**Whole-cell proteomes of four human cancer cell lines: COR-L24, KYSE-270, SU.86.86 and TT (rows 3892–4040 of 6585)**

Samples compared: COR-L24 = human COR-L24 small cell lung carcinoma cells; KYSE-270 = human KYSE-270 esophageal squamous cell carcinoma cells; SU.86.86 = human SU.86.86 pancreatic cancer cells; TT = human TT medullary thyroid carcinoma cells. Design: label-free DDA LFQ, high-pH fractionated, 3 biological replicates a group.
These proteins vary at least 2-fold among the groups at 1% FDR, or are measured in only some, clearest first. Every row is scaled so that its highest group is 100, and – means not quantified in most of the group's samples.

SIX4 (Homeobox protein SIX4): COR-L24 = 15, KYSE-270 = 100, SU.86.86 = 25, TT = –; ZC2HC1A (Zinc finger C2HC domain-containing protein 1A): COR-L24 = 45, KYSE-270 = 42, SU.86.86 = 26, TT = 100; PAK2 (Serine/threonine-protein kinase PAK 2): COR-L24 = 100, KYSE-270 = 50, SU.86.86 = 43, TT = 47; MECP2 (Methyl-CpG-binding protein 2): COR-L24 = 41, KYSE-270 = 57, SU.86.86 = 36, TT = 100; DNAJB2 (DnaJ homolog subfamily B member 2): COR-L24 = 100, KYSE-270 = 31, SU.86.86 = 35, TT = 85; TUT4 (Terminal uridylyltransferase 4): COR-L24 = 100, KYSE-270 = 66, SU.86.86 = 10, TT = 29; TUBGCP2 (Gamma-tubulin complex component 2): COR-L24 = 91, KYSE-270 = 65, SU.86.86 = 27, TT = 100; IDH1 (Isocitrate dehydrogenase [NADP] cytoplasmic): COR-L24 = 100, KYSE-270 = 36, SU.86.86 = 44, TT = 98; TRMT2A (tRNA (uracil-5-)-methyltransferase homolog A): COR-L24 = 39, KYSE-270 = 21, SU.86.86 = 100, TT = 35; PPWD1 (Peptidylprolyl isomerase domain and WD repeat-containing protein 1): COR-L24 = 37, KYSE-270 = 92, SU.86.86 = 100, TT = 45; FOXK2 (Forkhead box protein K2): COR-L24 = 100, KYSE-270 = 36, SU.86.86 = 61, TT = 31; MPLKIP (M-phase-specific PLK1-interacting protein): COR-L24 = 37, KYSE-270 = 100, SU.86.86 = 70, TT = 30; TXNDC11 (Thioredoxin domain-containing protein 11): COR-L24 = 13, KYSE-270 = 62, SU.86.86 = 78, TT = 100; POFUT2 (GDP-fucose protein O-fucosyltransferase 2): COR-L24 = 29, KYSE-270 = 59, SU.86.86 = 100, TT = 65; IKBKG (NF-kappa-B essential modulator): COR-L24 = 100, KYSE-270 = 25, SU.86.86 = 25, TT = 54; ATP5F1D (ATP synthase F(1) complex subunit delta, mitochondrial): COR-L24 = 28, KYSE-270 = 50, SU.86.86 = 34, TT = 100; NEK7 (Serine/threonine-protein kinase Nek7): COR-L24 = 100, KYSE-270 = 29, SU.86.86 = 45, TT = 98; KGD4 (Alpha-ketoglutarate dehydrogenase component 4): COR-L24 = 33, KYSE-270 = 58, SU.86.86 = 100, TT = 98; SCP2 (Sterol carrier protein 2): COR-L24 = 36, KYSE-270 = 84, SU.86.86 = 85, TT = 100; ZFYVE1 (Zinc finger FYVE domain-containing protein 1): COR-L24 = 100, KYSE-270 = –, SU.86.86 = –, TT = 18; GET3 (ATPase GET3): COR-L24 = 100, KYSE-270 = 72, SU.86.86 = 29, TT = 50; TBPL1 (TATA box-binding protein-like 1): COR-L24 = 100, KYSE-270 = 29, SU.86.86 = 28, TT = 28; CADPS2 (Calcium-dependent secretion activator 2): COR-L24 = 21, KYSE-270 = –, SU.86.86 = –, TT = 100; TIMM22 (Mitochondrial import inner membrane translocase subunit Tim22): COR-L24 = 23, KYSE-270 = 77, SU.86.86 = 100, TT = 60; TRIO (Triple functional domain protein): COR-L24 = 100, KYSE-270 = 30, SU.86.86 = 55, TT = 79; SETX (Probable helicase senataxin): COR-L24 = 9, KYSE-270 = 100, SU.86.86 = 14, TT = 38; SCYL1 (N-terminal kinase-like protein): COR-L24 = 78, KYSE-270 = 37, SU.86.86 = 62, TT = 100.
METTL9 (Protein-L-histidine N-pros-methyltransferase): COR-L24 = 21, KYSE-270 = 26, SU.86.86 = 100, TT = 50; EMC2 (ER membrane protein complex subunit 2): COR-L24 = 33, KYSE-270 = 66, SU.86.86 = 100, TT = 51; PHF10 (PHD finger protein 10): COR-L24 = 100, KYSE-270 = 58, SU.86.86 = 27, TT = 79; ZNF207 (BUB3-interacting and GLEBS motif-containing protein ZNF207): COR-L24 = 28, KYSE-270 = 100, SU.86.86 = 96, TT = 52; STAT5A (Signal transducer and activator of transcription 5A): COR-L24 = –, KYSE-270 = 100, SU.86.86 = 14, TT = –; KDELR1 (ER lumen protein-retaining receptor 1): COR-L24 = 100, KYSE-270 = 24, SU.86.86 = 22, TT = 48; ZNF24 (Zinc finger protein 24): COR-L24 = 31, KYSE-270 = 100, SU.86.86 = –, TT = 71; YTHDF2 (YTH domain-containing family protein 2): COR-L24 = 36, KYSE-270 = 100, SU.86.86 = 84, TT = 37; CNNM2 (Metal transporter CNNM2): COR-L24 = 100, KYSE-270 = 14, SU.86.86 = –, TT = 100; ZRANB2 (Zinc finger Ran-binding domain-containing protein 2): COR-L24 = 62, KYSE-270 = 100, SU.86.86 = 98, TT = 34; MRGBP (MRG/MORF4L-binding protein): COR-L24 = 25, KYSE-270 = 100, SU.86.86 = 82, TT = 18; SPCS1 (Signal peptidase complex subunit 1): COR-L24 = 24, KYSE-270 = 70, SU.86.86 = 100, TT = 96; KTI12 (Protein KTI12 homolog): COR-L24 = 85, KYSE-270 = 100, SU.86.86 = 27, TT = 27; SUZ12 (Polycomb protein SUZ12): COR-L24 = 100, KYSE-270 = 36, SU.86.86 = 73, TT = 47; SHOC2 (Leucine-rich repeat protein SHOC-2): COR-L24 = 96, KYSE-270 = 73, SU.86.86 = 35, TT = 100; PUS1 (Pseudouridylate synthase 1 homolog): COR-L24 = 35, KYSE-270 = 70, SU.86.86 = 100, TT = 51; C1QBP (Complement component 1 Q subcomponent-binding protein, mitochondrial): COR-L24 = 29, KYSE-270 = 100, SU.86.86 = 52, TT = 25; HMGCR (3-hydroxy-3-methylglutaryl-coenzyme A reductase): COR-L24 = 32, KYSE-270 = 42, SU.86.86 = 61, TT = 100; STK11 (Serine/threonine-protein kinase STK11): COR-L24 = 100, KYSE-270 = –, SU.86.86 = –, TT = 24; ZC3H14 (Zinc finger CCCH domain-containing protein 14): COR-L24 = 39, KYSE-270 = 100, SU.86.86 = 61, TT = 40; TDG (G/T mismatch-specific thymine DNA glycosylase): COR-L24 = 100, KYSE-270 = 14, SU.86.86 = 29, TT = 21; SCYL3 (Protein-associating with the carboxyl-terminal domain of ezrin): COR-L24 = 20, KYSE-270 = 47, SU.86.86 = 15, TT = 100; NFYB (Nuclear transcription factor Y subunit beta): COR-L24 = 67, KYSE-270 = 100, SU.86.86 = 67, TT = 24; C9orf72 (Guanine nucleotide exchange factor C9orf72): COR-L24 = 100, KYSE-270 = 14, SU.86.86 = 14, TT = 34; TMA7 (Translation machinery-associated protein 7): COR-L24 = 69, KYSE-270 = 73, SU.86.86 = 25, TT = 100; UBR7 (Putative E3 ubiquitin-protein ligase UBR7): COR-L24 = 100, KYSE-270 = 92, SU.86.86 = 31, TT = 73; GNAS (Guanine nucleotide-binding protein G(s) subunit alpha isoforms short): COR-L24 = 100, KYSE-270 = 44, SU.86.86 = 62, TT = 39.
ERI1 (3'-5' exoribonuclease 1): COR-L24 = 57, KYSE-270 = 100, SU.86.86 = 64, TT = 17; RPA2 (Replication protein A 32 kDa subunit): COR-L24 = 73, KYSE-270 = 100, SU.86.86 = 69, TT = 32; LTV1 (Protein LTV1 homolog): COR-L24 = 76, KYSE-270 = 69, SU.86.86 = 100, TT = 26; NBN (Nibrin): COR-L24 = 36, KYSE-270 = 53, SU.86.86 = 100, TT = 44; WDR77 (Methylosome protein WDR77): COR-L24 = 100, KYSE-270 = 38, SU.86.86 = 60, TT = 36; CENPS (Centromere protein S): COR-L24 = 19, KYSE-270 = 100, SU.86.86 = 30, TT = 31; RAB3GAP1 (Rab3 GTPase-activating protein catalytic subunit): COR-L24 = 100, KYSE-270 = 67, SU.86.86 = 37, TT = 94; DNAL1 (Dynein axonemal light chain 1): COR-L24 = 31, KYSE-270 = 100, SU.86.86 = 10, TT = 24; KCTD21 (BTB/POZ domain-containing protein KCTD21): COR-L24 = 13, KYSE-270 = 24, SU.86.86 = –, TT = 100; PTRH1 (Peptidyl-tRNA hydrolase): COR-L24 = 34, KYSE-270 = 100, SU.86.86 = 16, TT = 23; EEPD1 (Endonuclease/exonuclease/phosphatase family domain-containing protein 1): COR-L24 = 92, KYSE-270 = 76, SU.86.86 = 100, TT = 20; MRPL11 (Large ribosomal subunit protein uL11m): COR-L24 = 37, KYSE-270 = 100, SU.86.86 = 78, TT = 85; WDR81 (WD repeat-containing protein 81): COR-L24 = 100, KYSE-270 = 18, SU.86.86 = 22, TT = 30; VCP (Transitional endoplasmic reticulum ATPase): COR-L24 = 100, KYSE-270 = 72, SU.86.86 = 66, TT = 37; KIFC1 (Kinesin-like protein KIFC1): COR-L24 = 100, KYSE-270 = 91, SU.86.86 = 96, TT = 40; DOCK6 (Dedicator of cytokinesis protein 6): COR-L24 = 67, KYSE-270 = 100, SU.86.86 = 44, TT = 27; WDR41 (WD repeat-containing protein 41): COR-L24 = 100, KYSE-270 = 15, SU.86.86 = 46, TT = 22; ZNF280D (Zinc finger protein 280D): COR-L24 = 39, KYSE-270 = 21, SU.86.86 = 56, TT = 100; OTUD7B (OTU domain-containing protein 7B): COR-L24 = 25, KYSE-270 = 47, SU.86.86 = 18, TT = 100; DBN1 (Drebrin): COR-L24 = 33, KYSE-270 = 100, SU.86.86 = 75, TT = 53; TRIT1 (tRNA dimethylallyltransferase): COR-L24 = 100, KYSE-270 = 31, SU.86.86 = 24, TT = –; PTGES2 (Prostaglandin E synthase 2): COR-L24 = 33, KYSE-270 = 100, SU.86.86 = 100, TT = 54; C2CD5 (C2 domain-containing protein 5): COR-L24 = 100, KYSE-270 = 34, SU.86.86 = 46, TT = 80; FHIP1B (FHF complex subunit HOOK-interacting protein 1B): COR-L24 = 100, KYSE-270 = 21, SU.86.86 = 26, TT = 54; TAOK3 (Serine/threonine-protein kinase TAO3): COR-L24 = 35, KYSE-270 = 53, SU.86.86 = 100, TT = 66; AGTRAP (Type-1 angiotensin II receptor-associated protein): COR-L24 = 46, KYSE-270 = 100, SU.86.86 = 69, TT = 27; PLCD3 (1-phosphatidylinositol 4,5-bisphosphate phosphodiesterase delta-3): COR-L24 = –, KYSE-270 = 19, SU.86.86 = 100, TT = –.
RAB3D (Ras-related protein Rab-3D): COR-L24 = 55, KYSE-270 = 63, SU.86.86 = 27, TT = 100; STX4 (Syntaxin-4): COR-L24 = 31, KYSE-270 = 100, SU.86.86 = 85, TT = 70; TMPO (Lamina-associated polypeptide 2, isoform alpha): COR-L24 = 100, KYSE-270 = 89, SU.86.86 = 87, TT = 38; CHCHD1 (Small ribosomal subunit protein mS37): COR-L24 = 15, KYSE-270 = 100, SU.86.86 = 48, TT = 28; TIPIN (TIMELESS-interacting protein): COR-L24 = 100, KYSE-270 = 13, SU.86.86 = 32, TT = 31; NCAPD3 (Condensin-2 complex subunit D3): COR-L24 = 79, KYSE-270 = 45, SU.86.86 = 100, TT = 33; EZH2 (Histone-lysine N-methyltransferase EZH2): COR-L24 = 100, KYSE-270 = –, SU.86.86 = 81, TT = 24; NUMB (Protein numb homolog): COR-L24 = 38, KYSE-270 = 100, SU.86.86 = 96, TT = 79; RAB3GAP2 (Rab3 GTPase-activating protein non-catalytic subunit): COR-L24 = 100, KYSE-270 = 68, SU.86.86 = 38, TT = 98; FOXM1 (Forkhead box protein M1): COR-L24 = 9, KYSE-270 = 28, SU.86.86 = 100, TT = –; NSUN4 (5-cytosine rRNA methyltransferase NSUN4): COR-L24 = 30, KYSE-270 = 100, SU.86.86 = 70, TT = 94; ADK (Adenosine kinase): COR-L24 = 100, KYSE-270 = 47, SU.86.86 = 31, TT = 50; CMPK2 (UMP-CMP kinase 2, mitochondrial): COR-L24 = 100, KYSE-270 = –, SU.86.86 = 27, TT = 26; PRR36 (Proline-rich protein 36): COR-L24 = 100, KYSE-270 = 24, SU.86.86 = –, TT = 98; ALDH18A1 (Delta-1-pyrroline-5-carboxylate synthase): COR-L24 = 88, KYSE-270 = 100, SU.86.86 = 69, TT = 37; PWP1 (Periodic tryptophan protein 1 homolog): COR-L24 = 42, KYSE-270 = 100, SU.86.86 = 71, TT = 35; CD2AP (CD2-associated protein): COR-L24 = 76, KYSE-270 = 39, SU.86.86 = 44, TT = 100; JPT1 (Jupiter microtubule associated homolog 1): COR-L24 = 100, KYSE-270 = 44, SU.86.86 = 38, TT = 63; NDUFS8 (NADH dehydrogenase [ubiquinone] iron-sulfur protein 8, mitochondrial): COR-L24 = 27, KYSE-270 = 100, SU.86.86 = 84, TT = 66; GPRIN1 (G protein-regulated inducer of neurite outgrowth 1): COR-L24 = 48, KYSE-270 = 33, SU.86.86 = –, TT = 100; ORC6 (Origin recognition complex subunit 6): COR-L24 = 23, KYSE-270 = 100, SU.86.86 = 95, TT = –; SLC12A9 (Solute carrier family 12 member 9): COR-L24 = 100, KYSE-270 = 23, SU.86.86 = 40, TT = 40; USP11 (Ubiquitin carboxyl-terminal hydrolase 11): COR-L24 = 100, KYSE-270 = 43, SU.86.86 = 32, TT = 57; MOB4 (MOB-like protein phocein): COR-L24 = 100, KYSE-270 = 25, SU.86.86 = 82, TT = 69; ZBED5 (Zinc finger BED domain-containing protein 5): COR-L24 = 100, KYSE-270 = 89, SU.86.86 = 26, TT = –; PI4K2A (Phosphatidylinositol 4-kinase type 2-alpha): COR-L24 = 100, KYSE-270 = 38, SU.86.86 = 59, TT = 83; FBXO7 (F-box only protein 7): COR-L24 = 100, KYSE-270 = 40, SU.86.86 = 44, TT = 25.
PARG (Poly(ADP-ribose) glycohydrolase): COR-L24 = 100, KYSE-270 = 45, SU.86.86 = 17, TT = 42; PBX1 (Pre-B-cell leukemia transcription factor 1): COR-L24 = 46, KYSE-270 = 20, SU.86.86 = –, TT = 100; ORMDL2 (ORM1-like protein 2): COR-L24 = 36, KYSE-270 = 28, SU.86.86 = 53, TT = 100; GABPB1 (GA-binding protein subunit beta-1): COR-L24 = 63, KYSE-270 = 100, SU.86.86 = 18, TT = 56; BCS1L (Mitochondrial chaperone BCS1): COR-L24 = 55, KYSE-270 = 39, SU.86.86 = 100, TT = 94; TRAF5 (TNF receptor-associated factor 5): COR-L24 = 17, KYSE-270 = 100, SU.86.86 = 9, TT = –; PEAK1 (Inactive tyrosine-protein kinase PEAK1): COR-L24 = 100, KYSE-270 = 24, SU.86.86 = 17, TT = –; TCOF1 (Treacle protein): COR-L24 = 40, KYSE-270 = 80, SU.86.86 = 100, TT = 57; REEP5 (Receptor expression-enhancing protein 5): COR-L24 = 35, KYSE-270 = 54, SU.86.86 = 100, TT = 91; UCHL3 (Ubiquitin carboxyl-terminal hydrolase isozyme L3): COR-L24 = 55, KYSE-270 = 36, SU.86.86 = 100, TT = 81; OPA3 (Optic atrophy 3 protein): COR-L24 = 59, KYSE-270 = 66, SU.86.86 = 16, TT = 100; TRIM13 (E3 ubiquitin-protein ligase TRIM13): COR-L24 = 20, KYSE-270 = 100, SU.86.86 = 64, TT = –; SNAPC1 (snRNA-activating protein complex subunit 1): COR-L24 = 28, KYSE-270 = 100, SU.86.86 = 70, TT = –; HNRNPM (Heterogeneous nuclear ribonucleoprotein M): COR-L24 = 42, KYSE-270 = 100, SU.86.86 = 54, TT = 45; NGLY1 (Peptide-N(4)-(N-acetyl-beta-glucosaminyl)asparagine amidase): COR-L24 = 100, KYSE-270 = 63, SU.86.86 = 49, TT = 22; MTIF3 (Translation initiation factor IF-3, mitochondrial): COR-L24 = 19, KYSE-270 = 52, SU.86.86 = 62, TT = 100; CALB2 (Calretinin): COR-L24 = 100, KYSE-270 = 27, SU.86.86 = 44, TT = 25; TIMM44 (Mitochondrial import inner membrane translocase subunit TIM44): COR-L24 = 44, KYSE-270 = 100, SU.86.86 = 41, TT = 58; ACAD11 (Acyl-CoA dehydrogenase family member 11): COR-L24 = 21, KYSE-270 = 100, SU.86.86 = 42, TT = 56; SHPRH (E3 ubiquitin-protein ligase SHPRH): COR-L24 = 16, KYSE-270 = 100, SU.86.86 = 25, TT = 23; TGFBRAP1 (Transforming growth factor-beta receptor-associated protein 1): COR-L24 = 100, KYSE-270 = –, SU.86.86 = 37, TT = 95; AKAP11 (A-kinase anchor protein 11): COR-L24 = 100, KYSE-270 = 16, SU.86.86 = 97, TT = 68; CTDSP1 (Carboxy-terminal domain RNA polymerase II polypeptide A small phosphatase 1): COR-L24 = 22, KYSE-270 = 49, SU.86.86 = 100, TT = 43; JMJD8 (JmjC domain-containing protein 8): COR-L24 = –, KYSE-270 = 16, SU.86.86 = –, TT = 100; SP1 (Transcription factor Sp1): COR-L24 = 35, KYSE-270 = 100, SU.86.86 = 81, TT = 47; ZDHHC3 (Palmitoyltransferase ZDHHC3): COR-L24 = 100, KYSE-270 = 49, SU.86.86 = 89, TT = 30; RFC5 (Replication factor C subunit 5): COR-L24 = 93, KYSE-270 = 100, SU.86.86 = 65, TT = 35.
EEF1A1 (Elongation factor 1-alpha 1): COR-L24 = 100, KYSE-270 = 40, SU.86.86 = 58, TT = 91; DTL (Denticleless protein homolog): COR-L24 = 20, KYSE-270 = 100, SU.86.86 = 27, TT = 21; MTM1 (Myotubularin): COR-L24 = 68, KYSE-270 = 70, SU.86.86 = 16, TT = 100; CDA (Cytidine deaminase): COR-L24 = –, KYSE-270 = 19, SU.86.86 = 100, TT = –; CLIP1 (CAP-Gly domain-containing linker protein 1): COR-L24 = 52, KYSE-270 = 39, SU.86.86 = 100, TT = 49; COL9A1 (Collagen alpha-1(IX) chain): COR-L24 = 17, KYSE-270 = –, SU.86.86 = –, TT = 100; CKAP5 (Cytoskeleton-associated protein 5): COR-L24 = 100, KYSE-270 = 43, SU.86.86 = 64, TT = 69; PPP6R1 (Serine/threonine-protein phosphatase 6 regulatory subunit 1): COR-L24 = 100, KYSE-270 = 26, SU.86.86 = 22, TT = 58; MCUB (Calcium uniporter regulatory subunit MCUb, mitochondrial): COR-L24 = –, KYSE-270 = 19, SU.86.86 = 100, TT = –; PHYH (Phytanoyl-CoA dioxygenase, peroxisomal): COR-L24 = 28, KYSE-270 = 100, SU.86.86 = 66, TT = 60; HP1BP3 (Heterochromatin protein 1-binding protein 3): COR-L24 = 55, KYSE-270 = 44, SU.86.86 = 44, TT = 100; RPS25 (Small ribosomal subunit protein eS25): COR-L24 = 42, KYSE-270 = 73, SU.86.86 = 100, TT = 37; AVEN (Cell death regulator Aven): COR-L24 = 34, KYSE-270 = 43, SU.86.86 = 8, TT = 100; INO80C (INO80 complex subunit C): COR-L24 = 100, KYSE-270 = 77, SU.86.86 = 42, TT = 25.